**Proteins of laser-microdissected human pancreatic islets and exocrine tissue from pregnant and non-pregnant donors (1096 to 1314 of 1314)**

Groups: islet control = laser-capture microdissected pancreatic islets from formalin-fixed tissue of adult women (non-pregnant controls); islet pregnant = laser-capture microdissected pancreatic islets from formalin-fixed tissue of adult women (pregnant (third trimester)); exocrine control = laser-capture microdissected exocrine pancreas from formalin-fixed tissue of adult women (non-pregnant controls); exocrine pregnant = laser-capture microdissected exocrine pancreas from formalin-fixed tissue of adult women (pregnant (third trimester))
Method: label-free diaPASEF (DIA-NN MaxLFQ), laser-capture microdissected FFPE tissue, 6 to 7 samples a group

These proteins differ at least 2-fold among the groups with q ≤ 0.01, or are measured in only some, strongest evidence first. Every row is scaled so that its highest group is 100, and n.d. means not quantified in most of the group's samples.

| symbol | protein name | islet control | islet pregnant | exocrine control | exocrine pregnant |
| --- | --- | --- | --- | --- | --- |
| RIGI | Antiviral innate immune response receptor RIG-I | 48 | 61 | 91 | 100 |
| ENDOG | Endonuclease G, mitochondrial | 48 | 38 | 91 | 100 |
| KLF13 | Krueppel-like factor 13 | 46 | 72 | 100 | 97 |
| LAT2 | Linker for activation of T-cells family member 2 | 73 | 100 | 40 | n.d. |
| EIF2AK3 | Eukaryotic translation initiation factor 2-alpha kinase 3 | 58 | 49 | 100 | 97 |
| CDH2 | Cadherin-2 | 91 | 100 | 33 | n.d. |
| CALCOCO2 | Calcium-binding and coiled-coil domain-containing protein 2 | 91 | 100 | 56 | 48 |
| MRC1 | Macrophage mannose receptor 1 | 44 | 38 | 100 | 85 |
| EIF2D | Eukaryotic translation initiation factor 2D | 50 | 51 | 100 | 99 |
| PNPLA2 | Patatin-like phospholipase domain-containing protein 2 | 48 | 46 | 100 | 90 |
| GARS1 | Glycine--tRNA ligase | 52 | 49 | 98 | 100 |
| ADGRE5 | Adhesion G protein-coupled receptor E5 | 50 | 50 | 100 | 78 |
| PREX1 | Phosphatidylinositol 3,4,5-trisphosphate-dependent Rac exchanger 1 protein | 87 | 100 | 38 | 42 |
| FLRT2 | Leucine-rich repeat transmembrane protein FLRT2 | 46 | 47 | 100 | 90 |
| LMF2 | Lipase maturation factor 2 | 48 | 40 | 82 | 100 |
| SEMA3B | Semaphorin-3B | 40 | 55 | 88 | 100 |
| AKT3 | RAC-gamma serine/threonine-protein kinase | 100 | 89 | 49 | n.d. |
| RBPJ | Recombining binding protein suppressor of hairless | 60 | 49 | 100 | 82 |
| MMP8 | Neutrophil collagenase | 34 | n.d. | 100 | n.d. |
| DEPDC5 | GATOR1 complex protein DEPDC5 | 82 | 100 | 39 | n.d. |
| IMPDH1 | Inosine-5'-monophosphate dehydrogenase 1 | 56 | 48 | 100 | 100 |
| CNDP2 | Cytosolic non-specific dipeptidase | 50 | 52 | 100 | 75 |
| TMX2 | Thioredoxin-related transmembrane protein 2 | 58 | 49 | 99 | 100 |
| KLKB1 | Plasma kallikrein | 46 | 100 | n.d. | n.d. |
| CYB561 | Transmembrane ascorbate-dependent reductase CYB561 | 78 | 100 | 50 | 47 |
| CCDC25 | Coiled-coil domain-containing protein 25 | 45 | 43 | 88 | 100 |
| ALG13 | UDP-N-acetylglucosamine transferase subunit ALG13 | 48 | 49 | 96 | 100 |
| SARAF | Store-operated calcium entry-associated regulatory factor | 86 | 100 | 50 | 48 |
| PMVK | Phosphomevalonate kinase | 88 | 100 | 45 | 46 |
| TRIM47 | E3 ubiquitin-protein ligase TRIM47 | 58 | 38 | 81 | 100 |
| EEF1G | Elongation factor 1-gamma | 50 | 49 | 100 | 100 |
| ABCB6 | ATP-binding cassette sub-family B member 6 | 99 | 100 | 48 | 60 |
| KALRN | Kalirin | 57 | 32 | 100 | 89 |
| RAB27A | Ras-related protein Rab-27A | 72 | 100 | 46 | 43 |
| LANCL1 | Glutathione S-transferase LANCL1 | 55 | 50 | 100 | 94 |
| WWP2 | NEDD4-like E3 ubiquitin-protein ligase WWP2 | 64 | 43 | 99 | 100 |
| ACER3 | Alkaline ceramidase 3 | 47 | 41 | 82 | 100 |
| DYNC2LI1 | Cytoplasmic dynein 2 light intermediate chain 1 | 83 | 100 | 42 | n.d. |
| FMO1 | Flavin-containing monooxygenase 1 | 46 | n.d. | 100 | 95 |
| CLDN3 | Claudin-3 | 49 | 55 | 100 | 81 |
| NFIX | Nuclear factor 1 X-type | 53 | 47 | 100 | 77 |
| TIMM8B | Mitochondrial import inner membrane translocase subunit Tim8 B | 49 | 51 | 100 | 95 |
| SV2A | Synaptic vesicle glycoprotein 2A | 94 | 100 | 37 | 46 |
| SYVN1 | E3 ubiquitin-protein ligase synoviolin | 48 | 57 | 91 | 100 |
| RAPGEF4 | Rap guanine nucleotide exchange factor 4 | 99 | 100 | 44 | n.d. |
| PPP1R3E | Protein phosphatase 1 regulatory subunit 3E | 99 | 100 | n.d. | 39 |
| HEBP1 | Heme-binding protein 1 | 53 | 47 | 91 | 100 |
| HEMK2 | Methyltransferase HEMK2 | 100 | 86 | 41 | 43 |
| IGFALS | Insulin-like growth factor-binding protein complex acid labile subunit | 64 | 100 | 43 | 55 |
| CTSF | Cathepsin F | 69 | 100 | 44 | 44 |
| LLPH | Protein LLP homolog | 42 | 44 | 100 | 79 |
| CSPG4 | Chondroitin sulfate proteoglycan 4 | 100 | 83 | 47 | 54 |
| SLC39A6 | Zinc transporter ZIP6 | 100 | 93 | 46 | 60 |
| MAGEL2 | MAGE-like protein 2 | 91 | 100 | 37 | n.d. |
| HAAO | 3-hydroxyanthranilate 3,4-dioxygenase | 52 | 46 | 100 | 95 |
| TBPL1 | TATA box-binding protein-like 1 | 89 | 100 | 47 | 54 |
| HIGD2A | HIG1 domain family member 2A, mitochondrial | 100 | 99 | 55 | 41 |
| PCK2 | Phosphoenolpyruvate carboxykinase [GTP], mitochondrial | 43 | 42 | 100 | 74 |
| TSC22D1 | TSC22 domain family protein 1 | 100 | 91 | 55 | 44 |
| FAM171A2 | Protein FAM171A2 | 45 | 54 | 95 | 100 |
| ACAT1 | Acetyl-CoA acetyltransferase, mitochondrial | 56 | 47 | 100 | 87 |
| NRDC | Nardilysin | 100 | 84 | 52 | 49 |
| DHTKD1 | 2-oxoadipate dehydrogenase complex component E1 | 48 | 47 | 90 | 100 |
| WDR55 | WD repeat-containing protein 55 | 48 | 62 | 100 | 96 |
| TNFAIP2 | Tumor necrosis factor alpha-induced protein 2 | 55 | 45 | 100 | 91 |
| ACTR3B | Actin-related protein 3B | 90 | 100 | 50 | 48 |
| SEC63 | Translocation protein SEC63 homolog | 60 | 49 | 100 | 90 |
| SRP19 | Signal recognition particle 19 kDa protein | 37 | 52 | 100 | 92 |
| CAMKK1 | Calcium/calmodulin-dependent protein kinase kinase 1 | 96 | 100 | 48 | 40 |
| TTC8 | Tetratricopeptide repeat protein 8 | 99 | 100 | 58 | 46 |
| FAM234B | Protein FAM234B | 100 | 92 | n.d. | 43 |
| PNPLA7 | Patatin-like phospholipase domain-containing protein 7 | 96 | 100 | 48 | 51 |
| ABHD6 | Monoacylglycerol lipase ABHD6 | 94 | 100 | 41 | 41 |
| PLOD3 | Multifunctional procollagen lysine hydroxylase and glycosyltransferase LH3 | 83 | 100 | 44 | 44 |
| SRCIN1 | SRC kinase signaling inhibitor 1 | 91 | 100 | 49 | 53 |
| FUT1 | Galactoside alpha-(1,2)-fucosyltransferase 1 | 34 | n.d. | 83 | 100 |
| PROM1 | Prominin-1 | 44 | n.d. | 100 | 83 |
| TMCC1 | Transmembrane and coiled-coil domains protein 1 | 45 | 58 | 75 | 100 |
| MICAL1 | [F-actin]-monooxygenase MICAL1 | 89 | 100 | 40 | 39 |
| TRIM65 | E3 ubiquitin-protein ligase TRIM65 | 55 | 46 | 87 | 100 |
| PCDHA6/PCDHA8 | Protocadherin alpha-6 | 82 | 100 | 43 | 36 |
| LARP1B | La-related protein 1B | 52 | 45 | 84 | 100 |
| FBXL15 | F-box/LRR-repeat protein 15 | 94 | 100 | 53 | 45 |
| TMA16 | Translation machinery-associated protein 16 | 49 | 55 | 85 | 100 |
| HLA-A | HLA class I histocompatibility antigen, A alpha chain | 100 | 87 | 54 | 44 |
| FBLN5 | Fibulin-5 | 34 | 61 | 87 | 100 |
| ASS1 | Argininosuccinate synthase | 47 | 52 | 100 | 89 |
| KANK4 | KN motif and ankyrin repeat domain-containing protein 4 | 41 | n.d. | 83 | 100 |
| RIPK3 | Receptor-interacting serine/threonine-protein kinase 3 | 54 | 48 | 100 | 100 |
| APCS | Serum amyloid P-component | 39 | 44 | 83 | 100 |
| HIBCH | 3-hydroxyisobutyryl-CoA hydrolase, mitochondrial | 54 | 43 | 100 | 79 |
| TRPM4 | Transient receptor potential cation channel subfamily M member 4 | 52 | 46 | 100 | 99 |
| CASTOR2 | Cytosolic arginine sensor for mTORC1 subunit 2 | 76 | 100 | 44 | 45 |
| PRPH | Peripherin | 34 | 36 | 69 | 100 |
| C5 | Complement C5 | 49 | 56 | 92 | 100 |
| INPP5F | Phosphatidylinositide phosphatase SAC2 | 100 | 91 | 50 | 48 |
| ABCC6 | ATP-binding cassette sub-family C member 6 | 46 | 50 | 91 | 100 |
| ASAH1 | Acid ceramidase | 86 | 100 | 49 | 43 |
| SOD2 | Superoxide dismutase [Mn], mitochondrial | 53 | 37 | 100 | 89 |
| MFSD6 | Major facilitator superfamily domain-containing protein 6 | 67 | 100 | 45 | 52 |
| HDAC5 | Histone deacetylase 5 | 100 | 96 | 42 | 51 |
| CAPN6 | Calpain-6 | 35 | n.d. | 90 | 100 |
| MAGI3 | Membrane-associated guanylate kinase, WW and PDZ domain-containing protein 3 | 53 | 49 | 100 | 88 |
| RSAD1 | Radical S-adenosyl methionine domain-containing protein 1, mitochondrial | 41 | 73 | 52 | 100 |
| ABCA8 | ABC-type organic anion transporter ABCA8 | 50 | 41 | 100 | 75 |
| APOBEC2 | C->U-editing enzyme APOBEC-2 | 100 | 61 | 47 | 41 |
| GPSM1 | G-protein-signaling modulator 1 | 72 | 100 | 40 | 48 |
| PYGO2 | Pygopus homolog 2 | 89 | 100 | 48 | 63 |
| TSPAN13 | Tetraspanin-13 | 100 | 91 | 42 | 58 |
| TSPAN3 | Tetraspanin-3 | 93 | 100 | 48 | 50 |
| TAPBPL | Tapasin-related protein | 61 | 100 | 40 | 53 |
| COQ10B | Coenzyme Q-binding protein COQ10 homolog B, mitochondrial | 55 | 49 | 88 | 100 |
| SIAE | Sialate O-acetylesterase | 57 | 100 | 44 | 47 |
| ARL6 | ADP-ribosylation factor-like protein 6 | 81 | 100 | 49 | 71 |
| ITIH5 | Inter-alpha-trypsin inhibitor heavy chain H5 | 63 | 38 | 100 | 93 |
| LPIN1 | Phosphatidate phosphatase LPIN1 | 97 | 100 | 57 | 49 |
| DNAJC25 | DnaJ homolog subfamily C member 25 | 43 | 45 | 78 | 100 |
| PON3 | Serum paraoxonase/lactonase 3 | 95 | 100 | 40 | 57 |
| DPP4 | Dipeptidyl peptidase 4 | 99 | 100 | 45 | 51 |
| BBS2 | BBSome complex member BBS2 | 96 | 100 | 42 | n.d. |
| SAV1 | Protein salvador homolog 1 | 55 | 47 | 100 | 87 |
| ME1 | NADP-dependent malic enzyme | 90 | 100 | 38 | 45 |
| CNN3 | Calponin-3 | 54 | 49 | 100 | 63 |
| NIPSNAP3A | Protein NipSnap homolog 3A | 100 | 100 | 52 | 50 |
| LRRC8E | Volume-regulated anion channel subunit LRRC8E | 37 | n.d. | 88 | 100 |
| SDF2L1 | Stromal cell-derived factor 2-like protein 1 | 50 | 40 | 79 | 100 |
| FBLN1 | Fibulin-1 | 57 | 43 | 100 | 71 |
| ZNRD2 | Protein ZNRD2 | 49 | 54 | 100 | 90 |
| THAP12 | 52 kDa repressor of the inhibitor of the protein kinase | 47 | 59 | 100 | 84 |
| CRYAB | Alpha-crystallin B chain | 43 | 44 | 100 | 87 |
| FBN1 | Fibrillin-1 | 41 | 53 | 88 | 100 |
| SLC33A1 | Acetyl-coenzyme A transporter 1 | 58 | 49 | 92 | 100 |
| DHRSX | Polyprenol dehydrogenase | 50 | 44 | 100 | 84 |
| CHMP4C | Charged multivesicular body protein 4c | 50 | 48 | 79 | 100 |
| FCGBP | IgGFc-binding protein | 39 | n.d. | 59 | 100 |
| BBS1 | BBSome complex member BBS1 | 92 | 100 | 48 | 52 |
| PATJ | InaD-like protein | 58 | 45 | 82 | 100 |
| ABCB1 | ATP-dependent translocase ABCB1 | 81 | 100 | 46 | n.d. |
| SGSH | N-sulphoglucosamine sulphohydrolase | 49 | 62 | 79 | 100 |
| H6PD | GDH/6PGL endoplasmic bifunctional protein | 53 | 48 | 100 | 75 |
| PYCARD | Apoptosis-associated speck-like protein containing a CARD | 53 | 49 | 96 | 100 |
| DPYSL4 | Dihydropyrimidinase-related protein 4 | 56 | 41 | 79 | 100 |
| ALDH1A3 | Retinaldehyde dehydrogenase 3 | 46 | 48 | 95 | 100 |
| CKMT2 | Creatine kinase S-type, mitochondrial | 88 | 100 | 43 | 43 |
| RPS26 | Small ribosomal subunit protein eS26 | 51 | 46 | 81 | 100 |
| AATF | Protein AATF | 55 | 50 | 100 | 91 |
| ZDHHC21 | Palmitoyltransferase ZDHHC21 | 85 | 100 | 59 | 45 |
| AKAP11 | A-kinase anchor protein 11 | 100 | 96 | 46 | 46 |
| MCM3 | DNA replication licensing factor MCM3 | 48 | 55 | 80 | 100 |
| H1-5 | Histone H1.5 | 41 | 39 | 56 | 100 |
| C2CD4A | C2 calcium-dependent domain-containing protein 4A | 100 | 57 | 50 | 46 |
| S100A16 | Protein S100-A16 | 44 | 45 | 97 | 100 |
| ZBED3 | Zinc finger BED domain-containing protein 3 | 72 | 100 | 48 | 58 |
| LTV1 | Protein LTV1 homolog | 51 | 42 | 81 | 100 |
| UPF3A | Regulator of nonsense transcripts 3A | 44 | 53 | 100 | 91 |
| NOTCH2 | Neurogenic locus notch homolog protein 2 | 47 | 49 | 100 | 74 |
| STAB1 | Stabilin-1 | 49 | 61 | 93 | 100 |
| RAF1 | RAF proto-oncogene serine/threonine-protein kinase | 48 | 59 | 89 | 100 |
| TMSB4X | Thymosin beta-4 | 53 | 42 | 100 | 66 |
| ENPP1 | Ectonucleotide pyrophosphatase/phosphodiesterase family member 1 | 41 | 44 | 86 | 100 |
| NUMBL | Numb-like protein | 91 | 100 | 54 | 44 |
| SLC67A1 | Solute carrier family 67 member A1 | 49 | 50 | 86 | 100 |
| INA | Alpha-internexin | 76 | 100 | 45 | 44 |
| NDUFV3 | NADH dehydrogenase [ubiquinone] flavoprotein 3, mitochondrial | 44 | 74 | 92 | 100 |
| TPBG | Trophoblast glycoprotein | 62 | 45 | 100 | 88 |
| FILIP1L | Filamin A-interacting protein 1-like | 41 | 65 | 100 | 75 |
| STS | Steryl-sulfatase | 47 | 49 | 91 | 100 |
| NAV1 | Neuron navigator 1 | 98 | 100 | 46 | 60 |
| GGH | Gamma-glutamyl hydrolase | 48 | 56 | 100 | 91 |
| TUBB6 | Tubulin beta-6 chain | 47 | 49 | 100 | 100 |
| NUDCD2 | NudC domain-containing protein 2 | 56 | 49 | 84 | 100 |
| ACOT7 | Cytosolic acyl coenzyme A thioester hydrolase | 87 | 100 | 48 | 51 |
| PALLD | Palladin | 100 | 90 | 45 | 48 |
| ARG2 | Arginase-2, mitochondrial | 100 | 47 | n.d. | n.d. |
| DGLUCY | D-glutamate cyclase, mitochondrial | 67 | 49 | 100 | 98 |
| B3GALNT2 | UDP-GalNAc:beta-1,3-N-acetylgalactosaminyltransferase 2 | 47 | n.d. | 100 | 97 |
| PARP4 | Protein mono-ADP-ribosyltransferase PARP4 | 58 | 46 | 100 | 91 |
| CXADR | Coxsackievirus and adenovirus receptor | 48 | 50 | 100 | 95 |
| DNAJB4 | DnaJ homolog subfamily B member 4 | 66 | 49 | 100 | 78 |
| LDHAL6B | L-lactate dehydrogenase A-like 6B | 47 | 46 | 95 | 100 |
| NAGLU | Alpha-N-acetylglucosaminidase | 68 | 100 | 47 | 51 |
| EIF1AD | Probable RNA-binding protein EIF1AD | 47 | 69 | 80 | 100 |
| PPA1 | Inorganic pyrophosphatase | 60 | 48 | 100 | 59 |
| GET1 | Guided entry of tail-anchored proteins factor 1 | 100 | 93 | 54 | 49 |
| CRYBG1 | Beta/gamma crystallin domain-containing protein 1 | 50 | 77 | 99 | 100 |
| EHBP1L1 | EH domain-binding protein 1-like protein 1 | 84 | 100 | 50 | 50 |
| BICDL2 | BICD family-like cargo adapter 2 | 47 | n.d. | 100 | 91 |
| ITGAM | Integrin alpha-M | 43 | 45 | 100 | 72 |
| STMN2 | Stathmin-2 | 76 | 100 | n.d. | 45 |
| DDX55 | ATP-dependent RNA helicase DDX55 | 55 | 49 | 90 | 100 |
| MCM7 | DNA replication licensing factor MCM7 | 45 | 46 | 85 | 100 |
| ECHDC2 | Enoyl-CoA hydratase domain-containing protein 2, mitochondrial | 46 | 60 | 86 | 100 |
| PJA1 | E3 ubiquitin-protein ligase Praja-1 | 47 | 51 | 100 | 83 |
| C1RL | Complement C1r subcomponent-like protein | 50 | n.d. | 100 | 84 |
| ZNF516 | Zinc finger protein 516 | 83 | 100 | n.d. | 48 |
| TNXB | Tenascin-X | 48 | 58 | 100 | 83 |
| GBA1 | Lysosomal acid glucosylceramidase | 98 | 100 | 57 | 50 |
| EPDR1 | Mammalian ependymin-related protein 1 | 94 | 100 | 50 | 49 |
| PRPS2 | Ribose-phosphate pyrophosphokinase 2 | 55 | 49 | 100 | 76 |
| SLC39A7 | Zinc transporter SLC39A7 | 52 | 49 | 77 | 100 |
| RAP1BL/RAP1B | Ras-related protein Rap-1b-like protein | 83 | 100 | 92 | 50 |
| CPNE4 | Copine-4 | 48 | 100 | n.d. | n.d. |
| TSPYL4 | Testis-specific Y-encoded-like protein 4 | 93 | 100 | 49 | n.d. |
| ADSS1 | Adenylosuccinate synthetase isozyme 1 | 75 | 100 | 49 | 74 |
| RAB6B | Ras-related protein Rab-6B | 75 | 100 | n.d. | 49 |
| GHRL | Appetite-regulating hormone | 100 | 26 | n.d. | n.d. |
| MMRN1 | Multimerin-1 | 42 | 100 | 37 | n.d. |
| METRN | Meteorin | 42 | 100 | n.d. | n.d. |
| GNG4 | Guanine nucleotide-binding protein G(I)/G(S)/G(O) subunit gamma-4 | 71 | 100 | n.d. | n.d. |
| SLC30A8 | Proton-coupled zinc antiporter SLC30A8 | 100 | 86 | n.d. | n.d. |
| OLFM2 | Noelin-2 | 61 | 100 | n.d. | n.d. |
| CRYBA2 | Beta-crystallin A2 | 78 | 100 | n.d. | n.d. |
| SYT13 | Synaptotagmin-13 | 87 | 100 | n.d. | n.d. |
| IGFBPL1 | Insulin-like growth factor-binding protein-like 1 | 80 | 100 | n.d. | n.d. |
| CAMK2B | Calcium/calmodulin-dependent protein kinase type II subunit beta | 77 | 100 | n.d. | n.d. |
| MTMR7 | Phosphatidylinositol-3-phosphate phosphatase MTMR7 | 88 | 100 | n.d. | n.d. |
| MLIP | Muscular LMNA-interacting protein | 100 | 94 | n.d. | n.d. |
| SLC18A2 | Synaptic vesicular amine transporter | 100 | 94 | n.d. | n.d. |
| ANGPT1 | Angiopoietin-1 | n.d. | 100 | n.d. | n.d. |